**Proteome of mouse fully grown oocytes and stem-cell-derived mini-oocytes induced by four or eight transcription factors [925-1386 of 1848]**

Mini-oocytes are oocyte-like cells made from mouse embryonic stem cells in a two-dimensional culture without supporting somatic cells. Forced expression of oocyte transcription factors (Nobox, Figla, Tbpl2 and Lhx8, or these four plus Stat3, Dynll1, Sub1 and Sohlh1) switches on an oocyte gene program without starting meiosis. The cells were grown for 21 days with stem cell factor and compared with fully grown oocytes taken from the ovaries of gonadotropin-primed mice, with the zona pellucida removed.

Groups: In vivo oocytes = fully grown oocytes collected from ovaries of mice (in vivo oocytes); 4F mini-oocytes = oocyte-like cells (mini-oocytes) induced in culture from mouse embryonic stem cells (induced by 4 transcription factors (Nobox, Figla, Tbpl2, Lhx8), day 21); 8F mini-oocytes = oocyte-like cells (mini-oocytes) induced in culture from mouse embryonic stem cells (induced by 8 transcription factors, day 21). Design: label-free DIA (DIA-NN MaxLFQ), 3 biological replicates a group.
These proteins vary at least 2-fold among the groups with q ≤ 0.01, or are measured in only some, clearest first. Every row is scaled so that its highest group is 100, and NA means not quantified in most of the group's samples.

gene	protein name	In vivo oocytes	4F mini-oocytes	8F mini-oocytes
Hnrnph3	Heterogeneous nuclear ribonucleoprotein H3	100	29	21
Hnrnpr	Heterogeneous nuclear ribonucleoprotein Q	30	100	89
Mrpl41	Large ribosomal subunit protein mL41	37	84	100
Srp9	Signal recognition particle 9 kDa protein	34	99	100
Usp15	Ubiquitin carboxyl-terminal hydrolase 15	100	42	42
Ripor1	Rho family-interacting cell polarization regulator 1	NA	24	100
Tbc1d22b	TBC1 domain family, member 22B	30	100	68
Tdrd12	Putative ATP-dependent RNA helicase TDRD12	100	37	33
Pbld2	Phenazine biosynthesis-like domain-containing protein 2	100	NA	26
Dhx57	Putative ATP-dependent RNA helicase DHX57	23	100	76
Acot8	Acyl-coenzyme A thioesterase 8	100	38	36
Tspan14	Tetraspanin-14	100	NA	25
Gtpbp6	Putative GTP-binding protein 6	32	100	76
Rad23b	UV excision repair protein RAD23 homolog B	100	27	51
Enah	Protein enabled homolog	28	100	92
Ap2a2	AP-2 complex subunit alpha-2	27	58	100
Psma4	Proteasome subunit alpha type-4	100	21	32
Dcaf11	DDB1- and CUL4-associated factor 11	100	38	37
Trappc3	Trafficking protein particle complex subunit 3	100	29	22
Atp13a2	Polyamine-transporting ATPase 13A2	100	28	NA
Gba1	Lysosomal acid glucosylceramidase	22	54	100
Bspry	B box and SPRY domain-containing protein	100	35	30
Nf1	Neurofibromin	34	100	71
Rfc2	Replication factor C subunit 2	27	100	79
Hectd1	E3 ubiquitin-protein ligase	100	42	47
Depdc7	DEP domain-containing protein 7	100	28	NA
Setd6	N-lysine methyltransferase SETD6	80	23	100
4833439L19Rik	Putative monooxygenase p33MONOX	27	100	57
Spin1	Spindlin-1	100	39	46
Rab14	Ras-related protein Rab-14	100	29	33
Klhl11	Kelch-like protein 11	30	100	71
Diaph3	Protein diaphanous homolog 3	25	100	78
Kras	GTPase KRas	28	100	58
Mrps22	Small ribosomal subunit protein mS22	38	100	96
Vma22	Vacuolar ATPase assembly protein VMA22	100	26	21
Acad11	Acyl-CoA dehydrogenase family member 11	100	31	NA
Mdh2	Malate dehydrogenase, mitochondrial	25	76	100
Mpp7	MAGUK p55 subfamily member 7	NA	29	100
Ogdh	2-oxoglutarate dehydrogenase complex component E1	100	32	37
Ssrp1	FACT complex subunit SSRP1	100	39	34
Nek6	Serine/threonine-protein kinase Nek6	NA	29	100
Spast	Spastin	100	39	37
Scly	Selenocysteine lyase	NA	24	100
Fdxr	NADPH:adrenodoxin oxidoreductase, mitochondrial	33	71	100
Dera	Deoxyribose-phosphate aldolase	28	71	100
Polr2j	DNA-directed RNA polymerase II subunit RPB11	100	24	85
Hnrnpa2b1	Heterogeneous nuclear ribonucleoproteins A2/B1	36	100	77
Arvcf	Splicing regulator ARVCF	24	100	95
Dhx40	Probable ATP-dependent RNA helicase DHX40	27	100	61
Ppp2r2a	Serine/threonine-protein phosphatase 2A 55 kDa regulatory subunit B alpha isoform	35	95	100
Kpnb1	Importin subunit beta-1	100	30	56
Polrmt	DNA-directed RNA polymerase, mitochondrial	33	85	100
Cry1	Cryptochrome-1	100	46	29
Clcc1	Chloride channel CLIC-like protein 1	100	34	29
Kti12	Protein KTI12 homolog	29	66	100
Wdr5	WD repeat domain 5	100	39	37
Cops3	COP9 signalosome complex subunit 3	100	29	29
Fto	Alpha-ketoglutarate-dependent dioxygenase FTO	38	92	100
Polr3k	DNA-directed RNA polymerase III subunit RPC10	100	26	NA
Ciao1	Probable cytosolic iron-sulfur protein assembly protein CIAO1	100	33	52
Galm	Galactose mutarotase	100	38	38
Serhl	Serine hydrolase-like protein	NA	23	100
Htatsf1	17S U2 SnRNP complex component HTATSF1	35	100	89
Slc30a1	Proton-coupled zinc antiporter SLC30A1	30	45	100
Xab2	Pre-mRNA-splicing factor SYF1	29	100	96
Scyl1	N-terminal kinase-like protein	28	98	100
Cul5	Cullin-5	39	100	77
Pdia5	Protein disulfide-isomerase A5	100	44	37
Pdlim7	PDZ and LIM domain protein 7	100	30	55
Vps53	Vacuolar protein sorting-associated protein 53 homolog	26	100	83
Gns	N-acetylglucosamine-6-sulfatase	31	94	100
Dcps	m7GpppX diphosphatase	41	100	74
Eif2ak2	Interferon-induced, double-stranded RNA-activated protein kinase	NA	28	100
Nudt16	U8 snoRNA-decapping enzyme	35	70	100
Golgb1	Golgin B1	100	39	54
Card19	Caspase recruitment domain-containing protein 19	38	100	46
Pdpk1	3-phosphoinositide-dependent protein kinase 1	100	44	36
Pcmt1	Protein-L-isoaspartate(D-aspartate) O-methyltransferase	100	31	33
Limk1	LIM domain kinase 1	100	33	47
Upf3b	UPF3 regulator of nonsense transcripts homolog B (yeast)	24	100	69
Cachd1	VWFA and cache domain-containing protein 1	100	30	NA
Ilrun	Protein ILRUN	100	28	31
Mrpl4	Large ribosomal subunit protein uL4m	39	92	100
Orc2	Origin recognition complex subunit 2	100	44	37
Apbb2	Amyloid beta precursor protein binding family B member 2	28	100	60
Msto1	Protein misato homolog 1	35	99	100
Spcs3	Signal peptidase complex subunit 3	37	100	70
Fmnl3	Formin-like protein 3	100	40	44
Dhdds	Dehydrodolichyl diphosphate synthase complex subunit Dhdds	100	23	43
Luc7l2	Putative RNA-binding protein Luc7-like 2	27	100	95
Mrpl3	Large ribosomal subunit protein uL3m	30	77	100
Hspa5	Endoplasmic reticulum chaperone BiP	100	33	31
Smg1	Serine/threonine-protein kinase SMG1	37	100	72
Nsun2	RNA cytosine C(5)-methyltransferase NSUN2	29	100	85
Ski	Ski oncogene	100	34	40
Glcci1	Glucocorticoid-induced transcript 1 protein	29	100	71
Dock8	Dedicator of cytokinesis protein 8	NA	26	100
Apex1	DNA repair nuclease/redox regulator APEX1	35	100	86
Eif4e3	Eukaryotic translation initiation factor 4E type 3	100	29	33
Aass	Alpha-aminoadipic semialdehyde synthase, mitochondrial	100	28	28
Ufl1	E3 UFM1-protein ligase 1	37	100	98
Dpm3	Dolichol-phosphate mannosyltransferase subunit 3	36	100	96
Arhgap1	Rho GTPase activating protein 1	100	28	62
Dtx2	Probable E3 ubiquitin-protein ligase DTX2	100	37	37
Septin11	Septin-11	100	37	54
Ahctf1	Protein ELYS	NA	28	100
Golga4	Golgin subfamily A member 4	33	100	84
Piwil1	Piwi-like protein 1	100	29	NA
Cnnm4	Metal transporter CNNM4	40	100	91
Dr1	Protein Dr1	25	98	100
Gprc5c	G-protein coupled receptor family C group 5 member C	100	30	88
Hspe1	10 kDa heat shock protein, mitochondrial	100	31	40
Man2c1	Alpha-mannosidase 2C1	100	36	46
Vdac3	Non-selective voltage-gated ion channel VDAC3	100	27	29
F5	Coagulation factor V	NA	26	100
Gcc2	GRIP and coiled-coil domain-containing protein 2	100	39	41
Cstf3	Cleavage stimulation factor subunit 3	28	100	89
Uri1	Unconventional prefoldin RPB5 interactor	100	39	36
Acd	Adrenocortical dysplasia protein	100	60	39
Nap1l4	Nucleosome assembly protein 1-like 4	100	42	36
Vps8	Vacuolar protein sorting-associated protein 8 homolog	34	100	81
Efcab14	EF-hand calcium binding domain 14	100	35	29
Txndc5	Thioredoxin domain-containing protein 5	100	42	38
Top1	DNA topoisomerase 1	NA	32	100
Gpd2	Glycerol-3-phosphate dehydrogenase, mitochondrial	NA	33	100
Ldlr	Low-density lipoprotein receptor	26	54	100
Plec	Plectin	38	49	100
Wdr48	WD repeat-containing protein 48	100	53	31
Insig1	Insulin-induced gene 1 protein	NA	100	25
Mrpl39	Large ribosomal subunit protein mL39	34	92	100
Csnk1g1	Casein kinase I isoform gamma-1	100	26	43
Rel	Proto-oncogene c-Rel	34	100	81
Palld	Palladin	100	33	61
Abhd15	Protein ABHD15	NA	26	100
Exosc7	Exosome complex exonuclease RRP42	25	100	76
Fbxo7	F-box only protein 7	100	35	30
Septin10	Septin-10	100	34	91
Pakap	PALM2-AKAP2 fusion protein	NA	24	100
Psmd4	26S proteasome non-ATPase regulatory subunit 4	100	23	31
Etfa	Electron transfer flavoprotein subunit alpha, mitochondrial	43	100	95
Uqcc2	Ubiquinol-cytochrome c reductase complex assembly factor 2	100	29	44
Cyp46a1	Cholesterol 24-hydroxylase	38	96	100
Nxn	Nucleoredoxin	100	27	NA
Usp12	Ubiquitin carboxyl-terminal hydrolase 12	100	41	37
Ints8	Integrator complex subunit 8	NA	100	30
Rcan3	Calcipressin-3	100	31	32
Naa50	N-alpha-acetyltransferase 50	37	100	76
Lpin3	Phosphatidate phosphatase LPIN3	25	100	74
Cxadr	Coxsackievirus and adenovirus receptor homolog	36	100	100
Hadh	Hydroxyacyl-coenzyme A dehydrogenase, mitochondrial	36	100	60
Vapa	Vesicle-associated membrane protein-associated protein A	100	24	27
Rbm7	RNA-binding protein 7	35	100	90
Rnh1	Ribonuclease inhibitor	71	36	100
Ubqln1	Ubiquilin-1	100	31	36
Stam	Signal transducing adapter molecule 1	32	100	98
Uckl1	Uridine-cytidine kinase-like 1	36	58	100
Prpf40a	Pre-mRNA-processing factor 40 homolog A	35	74	100
Nlrp4a	NACHT, LRR and PYD domains-containing protein 4A	100	40	54
Ddi2	Protein DDI1 homolog 2	100	34	39
Tuba4a	Tubulin alpha-4A chain	100	43	49
Hmgcl	Hydroxymethylglutaryl-CoA lyase, mitochondrial	37	93	100
Tdrkh	Tudor and KH domain-containing protein	100	44	38
Lpcat4	Lysophospholipid acyltransferase LPCAT4	100	46	32
Sesn2	Sestrin-2	NA	36	100
Slc4a8	Electroneutral sodium bicarbonate exchanger 1	100	31	NA
Xrcc4	DNA repair protein XRCC4	100	39	34
Gltp	Glycolipid transfer protein	100	37	35
Hmmr	Hyaluronan mediated motility receptor	NA	100	35
Nectin2	Nectin-2	35	44	100
Zdhhc13	Palmitoyltransferase ZDHHC13	100	37	79
Apmap	Adipocyte plasma membrane-associated protein	40	91	100
Dhfr	Dihydrofolate reductase	100	63	30
Rrbp1	Ribosome-binding protein 1	43	100	91
Snapin	SNARE-associated protein Snapin	41	100	98
Prpf8	Pre-mRNA-processing-splicing factor 8	42	100	83
Ubr5	E3 ubiquitin-protein ligase UBR5	38	100	67
Fancd2	Fanconi anemia group D2 protein homolog	100	44	33
Slc44a2	Choline transporter-like protein 2	100	27	26
Rnaset2a/Rnaset2b	Ribonuclease T2-A	35	100	43
Lrch3	DISP complex protein LRCH3	NA	28	100
Slc39a6	Zinc transporter ZIP6	100	52	39
Bicd2	Protein bicaudal D homolog 2	100	40	66
Pmpca	Mitochondrial-processing peptidase subunit alpha	43	96	100
Brca1	Breast cancer type 1 susceptibility protein homolog	100	28	NA
Aldh7a1	Alpha-aminoadipic semialdehyde dehydrogenase	100	39	29
Renbp	N-acylglucosamine 2-epimerase	NA	26	100
Usp35	ubiquitinyl hydrolase 1	100	38	60
Ppox	Protoporphyrinogen oxidase	100	33	40
Sf3b1	Splicing factor 3B subunit 1	39	100	68
Man1a2	Mannosyl-oligosaccharide 1,2-alpha-mannosidase IB	NA	34	100
Pak2	Serine/threonine-protein kinase PAK 2	38	91	100
Nudc	Nuclear migration protein nudC	100	38	42
Glrx3	Glutaredoxin-3	100	39	50
Dcaf8	DDB1- and CUL4-associated factor 8	100	40	43
Rusf1	RUS family member 1	40	100	73
Slc3a2	Amino acid transporter heavy chain SLC3A2	100	34	45
Pelp1	Proline-, glutamic acid- and leucine-rich protein 1	42	100	81
Ubap2l	Ubiquitin-associated protein 2-like	33	100	76
Ccdc22	Coiled-coil domain-containing protein 22	37	100	88
Icoslg	ICOS ligand	100	42	42
Cert1	Ceramide transfer protein	39	100	63
Rnpep	Aminopeptidase B	NA	36	100
Dhx30	ATP-dependent RNA helicase DHX30	39	100	72
Casp9	Caspase-9	32	100	76
Smarcd2	SWI/SNF-related matrix-associated actin-dependent regulator of chromatin subfamily D member 2	42	100	88
Rab12	Ras-related protein Rab-12	100	38	75
Pi4k2b	Phosphatidylinositol 4-kinase type 2-beta	100	38	65
Ubl4a	Ubiquitin-like protein 4A	100	40	49
Aldh4a1	Delta-1-pyrroline-5-carboxylate dehydrogenase, mitochondrial	100	31	27
Cdc73	Parafibromin	35	71	100
Rpap3	RNA polymerase II-associated protein 3	37	100	77
Stxbp4	Syntaxin-binding protein 4	100	56	39
Ppp2r1b	Protein phosphatase 2, regulatory subunit A, beta	39	100	94
Kct2	Keratinocyte-associated transmembrane protein 2	33	100	62
Hspa14	Heat shock 70 kDa protein 14	38	100	63
Vkorc1l1	Vitamin K epoxide reductase complex subunit 1-like protein 1	36	57	100
Spg21	Maspardin	35	100	52
Ooep	Oocyte-expressed protein homolog	100	31	43
Mindy3	Ubiquitin carboxyl-terminal hydrolase MINDY-3	100	40	46
Mrpl21	Large ribosomal subunit protein bL21m	39	100	89
Pdzk1	Na(+)/H(+) exchange regulatory cofactor NHE-RF3	100	39	48
Fam91a1	Protein FAM91A1	38	100	55
Zc3h15	Zinc finger CCCH domain-containing protein 15	30	100	61
Ddx46	Probable ATP-dependent RNA helicase DDX46	35	100	76
Lrpprc	Leucine-rich PPR motif-containing protein, mitochondrial	43	100	93
Ipo11	Importin-11	29	78	100
Klc3	Kinesin light chain 3	37	83	100
Hscb	Iron-sulfur cluster co-chaperone protein HscB	100	46	39
Atp6v1c1	V-type proton ATPase subunit C 1	100	41	38
Nme1	Nucleoside diphosphate kinase A	38	81	100
Dync2i2	Cytoplasmic dynein 2 intermediate chain 2	39	100	84
Vdac2	Non-selective voltage-gated ion channel VDAC2	38	100	70
Telo2	Telomere length regulation protein TEL2 homolog	31	76	100
Atp2c1	Calcium-transporting ATPase type 2C member 1	100	48	35
Mydgf	Myeloid-derived growth factor	100	33	36
Mrpl16	Large ribosomal subunit protein uL16m	30	100	69
Tpd52	Tumor protein D52	100	59	36
Elmo1	Engulfment and cell motility protein 1	40	96	100
Ankrd10	Ankyrin repeat domain-containing protein 10	NA	29	100
Usp8	Ubiquitin carboxyl-terminal hydrolase 8	45	94	100
Ppa1	Inorganic pyrophosphatase	100	39	31
Aurkc	Aurora kinase C	100	41	36
Arfgap2	ADP-ribosylation factor GTPase-activating protein 2	40	86	100
Rpa1	Replication protein A 70 kDa DNA-binding subunit	100	59	43
Bcas2	Pre-mRNA-splicing factor SPF27	41	100	80
Zar1	Zygote arrest protein 1	100	42	42
Dna2	DNA replication ATP-dependent helicase/nuclease DNA2	100	34	66
Znfx1	NFX1-type zinc finger-containing protein 1	100	37	41
Slc25a35	Solute carrier family 25 member 35	100	33	49
Erh	Enhancer of rudimentary homolog	34	100	82
Ccdc50	Coiled-coil domain containing 50	100	53	36
Psmb4	Proteasome subunit beta type-4	100	28	36
Cpeb1	Cytoplasmic polyadenylation element-binding protein 1	100	45	39
Sec13	Protein SEC13 homolog	100	43	55
Osbpl6	Oxysterol-binding protein-related protein 6	NA	100	27
Zc2hc1a	Zinc finger C2HC domain-containing protein 1A	49	100	30
Psmb2	Proteasome subunit beta type-2	100	37	56
Syce2	Synaptonemal complex central element protein 2	100	42	42
Rab2a	Ras-related protein Rab-2A	100	33	40
Grtp1	Growth hormone-regulated TBC protein 1	NA	40	100
Gsn	Gelsolin	NA	43	100
Arl6	ADP-ribosylation factor-like protein 6	38	100	58
Cltc	Clathrin heavy chain 1	100	39	47
Prdx6	Peroxiredoxin-6	40	73	100
Erc1	ELKS/Rab6-interacting/CAST family member 1	41	34	100
Tbc1d2	TBC1 domain family member 2A	NA	38	100
Ppp6r2	Serine/threonine-protein phosphatase 6 regulatory subunit 2	38	100	52
Zwilch	Protein zwilch homolog	100	49	42
Patj	InaD-like protein	100	42	56
Ncam1	Neural cell adhesion molecule 1	NA	32	100
Kntc1	Kinetochore-associated protein 1	100	51	47
Grwd1	Glutamate-rich WD repeat-containing protein 1	42	100	90
Rnf2	E3 ubiquitin-protein ligase RING2	37	91	100
Ctbp1	C-terminal-binding protein 1	34	100	87
Dcaf1	DDB1- and CUL4-associated factor 1	100	47	41
Bcar3	Breast cancer anti-estrogen resistance protein 3 homolog	100	36	31
Hps6	BLOC-2 complex member HPS6	100	35	34
Atg3	Ubiquitin-like-conjugating enzyme ATG3	45	100	80
Znf609	Zinc finger protein 609	NA	100	39
Arhgap10	Rho GTPase-activating protein 10	NA	36	100
Zng1	Zinc-regulated GTPase metalloprotein activator 1	37	94	100
Mfn1	Mitofusin-1	100	45	44
Iba57	Iron-sulfur cluster assembly factor IBA57, mitochondrial	41	100	81
Stx5	Syntaxin-5	100	41	43
Slc12a6	Solute carrier family 12 member 6	100	55	40
Abhd6	Monoacylglycerol lipase ABHD6	87	41	100
Ccdc9	Coiled-coil domain containing 9	31	100	66
Dip2c	Dip2c protein	40	100	73
Pip4k2c	Phosphatidylinositol 5-phosphate 4-kinase type-2 gamma	100	38	40
Mrpl45	Large ribosomal subunit protein mL45	43	100	89
Nxf1	Nuclear RNA export factor 1	46	100	93
Idh3a	Isocitrate dehydrogenase [NAD] subunit alpha, mitochondrial	100	36	56
Rbm25	RNA-binding protein 25	38	95	100
Ptp4a2	Protein tyrosine phosphatase type IVA 2	35	100	64
Lrrfip1	Leucine-rich repeat flightless-interacting protein 1	54	41	100
Pdk3	[Pyruvate dehydrogenase (acetyl-transferring)] kinase isozyme 3, mitochondrial	42	100	53
Tm9sf1	Transmembrane 9 superfamily member	39	89	100
Gps1	COP9 signalosome complex subunit 1	100	45	44
Bbs7	BBSome complex member BBS7	NA	100	34
Upf2	Regulator of nonsense transcripts 2	31	100	85
Scaper	S phase cyclin A-associated protein in the ER	41	100	56
Cnpy4	Canopy FGF signaling regulator 4	100	44	41
Atp8a1	Phospholipid-transporting ATPase IA	100	47	44
U2surp	U2 snRNP-associated SURP motif-containing protein	42	100	76
Cln5	Bis(monoacylglycero)phosphate synthase CLN5	NA	36	100
Ptprj	Receptor-type tyrosine-protein phosphatase eta	31	100	75
Dbt	Lipoamide acyltransferase component of branched-chain alpha-keto acid dehydrogenase complex, mitochondrial	39	71	100
Lamc2	Laminin subunit gamma-2	100	49	40
Ugp2	UTP--glucose-1-phosphate uridylyltransferase	45	47	100
Osbp	Oxysterol-binding protein 1	42	100	71
Ilk	Scaffold protein ILK	NA	39	100
Eml3	Echinoderm microtubule-associated protein-like 3	NA	34	100
Vbp1	Prefoldin subunit 3	100	30	51
Rnf31	E3 ubiquitin-protein ligase RNF31	33	100	82
Ctsb	Cathepsin B	100	38	74
Arfrp1	ADP-ribosylation factor-related protein 1	41	100	90
Fsd1	Fibronectin type III and SPRY domain-containing protein 1	100	34	52
Fbxw8	F-box/WD repeat-containing protein 8	NA	42	100
Meak7	MTOR-associated protein MEAK7	46	100	75
Lyst	Lysosomal-trafficking regulator	100	42	43
Mto1	5-taurinomethyluridine-[tRNA] synthase subunit MTO1, mitochondrial	100	38	49
Gapvd1	GTPase-activating protein and VPS9 domain-containing protein 1	37	100	94
QNG1	Queuosine 5'-phosphate N-glycosylase/hydrolase	100	35	34
Akr1c19	Aldo-keto reductase family 1, member C19	100	NA	39
Fip1l1	Pre-mRNA 3'-end-processing factor FIP1	100	64	44
Clip4	CAP-Gly domain-containing linker protein 4	36	100	95
Hnrnpa3	Heterogeneous nuclear ribonucleoprotein A3	42	100	70
Rnpc3	RNA-binding region-containing protein 3	34	100	68
Vps13c	Intermembrane lipid transfer protein VPS13C	39	86	100
Chtf18	Chromosome transmission fidelity protein 18 homolog	42	100	76
Iqsec1	IQ motif and SEC7 domain-containing protein 1	32	100	87
Ipo4	Importin-4	34	69	100
Steep1	STING ER exit protein	38	100	77
Cfl1	Cofilin-1	100	43	57
Tmem165	Putative divalent cation/proton antiporter TMEM165	100	37	37
Acaa1b	3-ketoacyl-CoA thiolase B, peroxisomal	100	33	34
Elp1	Elongator complex protein 1	46	88	100
Ube2o	(E3-independent) E2 ubiquitin-conjugating enzyme UBE2O	100	47	84
Scyl2	SCY1-like protein 2	38	49	100
Ogfr	Opioid growth factor receptor	39	64	100
Shmt1	Serine hydroxymethyltransferase, cytosolic	39	100	97
Cltb	Clathrin light chain B	100	41	50
Alg2	Alpha-1,3/1,6-mannosyltransferase ALG2	36	100	73
Tpm1	Tropomyosin 1, alpha	69	43	100
Nobox	Homeobox protein NOBOX	39	100	99
Nek3	Serine/threonine-protein kinase Nek3	100	40	39
Armc6	Armadillo repeat-containing protein 6	35	100	82
Chga	Chromogranin-A	100	NA	37
Prickle1	Prickle-like protein 1	100	71	37
Mpp1	55 kDa erythrocyte membrane protein	NA	40	100
H2bc1	Histone H2B type 1-A	NA	45	100
Ankrd13a	Ankyrin repeat domain-containing protein 13A	43	68	100
Ubxn4	UBX domain-containing protein 4	100	35	35
Lonp2	Lon protease homolog 2, peroxisomal	38	93	100
Cfl2	Cofilin-2	100	39	50
Hsd17b11	Estradiol 17-beta-dehydrogenase 11	NA	34	100
Usp20	Ubiquitin carboxyl-terminal hydrolase 20	100	49	42
Tubgcp5	Gamma-tubulin complex component 5	100	42	47
Pgm2l1	Glucose 1,6-bisphosphate synthase	100	30	37
Acads	Short-chain specific acyl-CoA dehydrogenase, mitochondrial	41	68	100
Map4	Microtubule-associated protein 4	100	49	46
Pex3	Peroxisomal biogenesis factor 3	100	44	61
Etfb	Electron transfer flavoprotein subunit beta	40	100	80
Manba	Beta-mannosidase	NA	40	100
Abhd10	Palmitoyl-protein thioesterase ABHD10, mitochondrial	41	93	100
Pla2g15	Lysosomal phospholipase A and acyltransferase	100	61	38
Ank3	Ankyrin 3, epithelial	33	69	100
Seh1l	Nucleoporin SEH1	44	80	100
Atp10d	Phospholipid-transporting ATPase VD	NA	31	100
Pgp	Glycerol-3-phosphate phosphatase	100	38	51
Sharpin	Sharpin	40	100	95
Sephs1	Selenide, water dikinase 1	39	92	100
E2f5	Transcription factor E2F5	100	49	36
Tyw5	tRNA wybutosine-synthesizing protein 5	100	33	NA
Aldh1l1	Cytosolic 10-formyltetrahydrofolate dehydrogenase	35	87	100
Agpat2	1-acyl-sn-glycerol-3-phosphate acyltransferase beta	100	44	45
Oxr1	Oxidation resistance protein 1	44	100	84
Nudcd3	NudC domain-containing protein 3	44	99	100
Selenbp1	Methanethiol oxidase	NA	100	42
Sec11c	Signal peptidase complex catalytic subunit SEC11C	42	100	70
Dnajb4	DnaJ homolog subfamily B member 4	100	41	82
Srp54	Signal recognition particle subunit SRP54	42	82	100
Rbpms2	RNA binding protein with multiple splicing 2	100	33	53
Arf2	ADP-ribosylation factor 2	42	100	95
Psmd14	26S proteasome non-ATPase regulatory subunit 14	41	95	100
Tor1a	Torsin-1A	45	95	100
Tdrd5	Tudor domain-containing protein 5	31	100	95
Ppp1r21	Protein phosphatase 1 regulatory subunit 21	40	100	77
Tarbp2	TARBP2, RISC loading complex RNA binding subunit	100	33	48
Ubfd1	Ubiquitin domain-containing protein UBFD1	100	42	38
Evi5	Ecotropic viral integration site 5 protein	39	100	84
Dkc1	H/ACA ribonucleoprotein complex subunit DKC1	32	100	84
Nexn	Nexilin	100	46	50
Rnf20	E3 ubiquitin-protein ligase BRE1A	47	100	96
Ndufv2	NADH dehydrogenase [ubiquinone] flavoprotein 2, mitochondrial	45	100	96
Nrdc	Nardilysin	100	53	44
Itga1	Integrin alpha-1	100	NA	33
Pgm2	Phosphopentomutase	100	35	61
Tsnax	Translin-associated protein X	36	100	75
Atg16l1	Autophagy-related protein 16-1	100	47	49
Smc4	Structural maintenance of chromosomes protein 4	100	53	46
Mocs2	Molybdopterin synthase catalytic subunit	100	44	42
Cldn4	Claudin-4	100	33	NA
Fbp1	Fructose-1,6-bisphosphatase 1	100	39	53
Prmt1	type I protein arginine methyltransferase	39	71	100
Mat2a	S-adenosylmethionine synthase isoform type-2	36	100	78
Crtap	Cartilage-associated protein	100	33	51
Kpna3	Importin subunit alpha-4	100	34	66
Uba6	Ubiquitin-like modifier-activating enzyme 6	100	42	39
Chd1	Chromodomain-helicase-DNA-binding protein 1	NA	32	100
Pan2	PAN2-PAN3 deadenylation complex catalytic subunit Pan2	41	100	81
Stx7	Syntaxin-7	40	95	100
Glmp	Glycosylated lysosomal membrane protein	39	75	100
Yme1l1	ATP-dependent zinc metalloprotease YME1L1	46	96	100
Hdlbp	Vigilin	100	47	62
Dld	Dihydrolipoyl dehydrogenase, mitochondrial	100	43	43
Lrrc40	Leucine-rich repeat-containing protein 40	47	100	94
Dhrs4	Dehydrogenase/reductase SDR family member 4	34	59	100
Paxbp1	PAX3- and PAX7-binding protein 1	33	100	93
Dnajb11	DnaJ homolog subfamily B member 11	100	34	32
Rab10	Ras-related protein Rab-10	100	37	62
Mrrf	Ribosome-recycling factor, mitochondrial	100	32	41
Pdcd6	Programmed cell death protein 6	35	55	100
Mcts1	Malignant T-cell-amplified sequence 1	33	100	60
Pan3	PAN2-PAN3 deadenylation complex subunit Pan3	100	36	39
Usp10	Ubiquitin carboxyl-terminal hydrolase 10	42	82	100
Rptor	Regulatory-associated protein of mTOR	38	65	100
Eef2	Elongation factor 2	100	42	41
Rps17	Small ribosomal subunit protein eS17	32	83	100
Plekha5	Pleckstrin homology domain containing, family A member 5	44	100	97
Atp6v1f	V-type proton ATPase subunit F	100	58	47
Atp2b3	Calcium-transporting ATPase	100	42	51
Bcl2l13	Bcl-2-like protein 13	42	100	99
Mrpl47	Large ribosomal subunit protein uL29m	47	97	100
Mtfr2	Mitochondrial fission regulator 2	100	51	41
Hspa4l	Heat shock 70 kDa protein 4L	100	51	50
Pdcl	Phosducin-like protein	NA	35	100
Banp	Protein BANP	100	49	34
Hsd17b12	Very-long-chain 3-oxoacyl-CoA reductase	44	82	100
P4ha1	Prolyl 4-hydroxylase subunit alpha-1	NA	36	100
Capn7	Calpain-7	100	53	43
Ddx11	ATP-dependent DNA helicase DDX11	100	40	44
Topbp1	DNA topoisomerase 2-binding protein 1	100	38	39
Ankrd50	Ankyrin repeat domain 50	40	100	96
Stam2	Signal transducing adapter molecule 2	44	90	100
Sh3kbp1	SH3 domain-containing kinase-binding protein 1	100	88	40
Snx7	Sorting nexin 7	NA	39	100
Trpc4ap	Short transient receptor potential channel 4-associated protein	100	37	37
Ufd1	Ubiquitin recognition factor in ER-associated degradation protein 1	37	80	100
Cops5	COP9 signalosome complex subunit 5	100	37	42
Traf3	TNF receptor-associated factor 3	100	38	49
Trappc13	Trafficking protein particle complex subunit 13	100	33	36
Ero1a	ERO1-like protein alpha	43	54	100
Cep97	Centrosomal protein of 97 kDa	NA	100	42
Epn1	Epsin-1	41	75	100
Chp1	Calcineurin B homologous protein 1	100	38	60
Atg2a	Autophagy-related protein 2 homolog A	100	46	49
Rbmxl2		42	100	99
Arhgef12	Rho guanine nucleotide exchange factor 12	35	93	100
Mtfmt	Methionyl-tRNA formyltransferase, mitochondrial	100	47	40
Snap29	Synaptosomal-associated protein 29	100	50	43
Stip1	Stress-induced-phosphoprotein 1	100	40	33